Serum metabolites (HILIC positive mode) in male CD2F1 mice bearing cachectic or non-cachectic colon carcinoma 26 tumors under isocaloric or ad libitum feeding

Male CD2F1 mice carried subcutaneous colon carcinoma 26 (C26) tumors of either a cachexia-inducing or a non-cachectic line, and serum was taken 12 days after inoculation. From day 6, cachectic mice and one non-cachectic group were fed isocalorically, meaning their food was limited to the reduced intake typical of cachexia, while the other non-cachectic group ate freely. Comparing the two isocaloric groups separates tumor-driven metabolic changes from those caused simply by eating less. Polar metabolites were measured by targeted LC-MS in positive ion mode.

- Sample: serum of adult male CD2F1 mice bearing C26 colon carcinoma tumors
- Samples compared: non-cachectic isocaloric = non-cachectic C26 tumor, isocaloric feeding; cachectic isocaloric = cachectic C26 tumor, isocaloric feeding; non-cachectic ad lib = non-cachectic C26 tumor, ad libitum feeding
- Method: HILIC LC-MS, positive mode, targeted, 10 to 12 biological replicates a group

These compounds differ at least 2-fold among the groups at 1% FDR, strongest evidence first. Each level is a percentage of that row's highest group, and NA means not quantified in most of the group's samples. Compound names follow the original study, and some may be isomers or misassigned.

- Guanidinosuccinic acid — non-cachectic isocaloric = 35, cachectic isocaloric = 12, non-cachectic ad lib = 100
- Kynurenine — non-cachectic isocaloric = 65, cachectic isocaloric = 100, non-cachectic ad lib = 24
- 3-Methylhistidine — non-cachectic isocaloric = 100, cachectic isocaloric = 80, non-cachectic ad lib = 45
- Hypotaurine — non-cachectic isocaloric = 29, cachectic isocaloric = 30, non-cachectic ad lib = 100
- Glucosamine — non-cachectic isocaloric = 54, cachectic isocaloric = 37, non-cachectic ad lib = 100
- Methylnicotinamide — non-cachectic isocaloric = 42, cachectic isocaloric = 100, non-cachectic ad lib = 60
- CAR 16:0 — non-cachectic isocaloric = 100, cachectic isocaloric = 73, non-cachectic ad lib = 35
- S-Adenosylhomocysteine — non-cachectic isocaloric = 100, cachectic isocaloric = 37, non-cachectic ad lib = 41
- Glutathione disulfide — non-cachectic isocaloric = 73, cachectic isocaloric = 48, non-cachectic ad lib = 100

Kynurenine, a product of tryptophan breakdown via IDO (induced by inflammation) and TDO, peaks in cachectic mice and is lowest in freely fed mice. Palmitoylcarnitine (CAR 16:0) is highest in the non-cachectic restricted group and lowest under ad libitum feeding, in line with greater fatty acid oxidation when intake is limited. Guanidinosuccinic acid, hypotaurine and glucosamine are all highest in freely fed mice.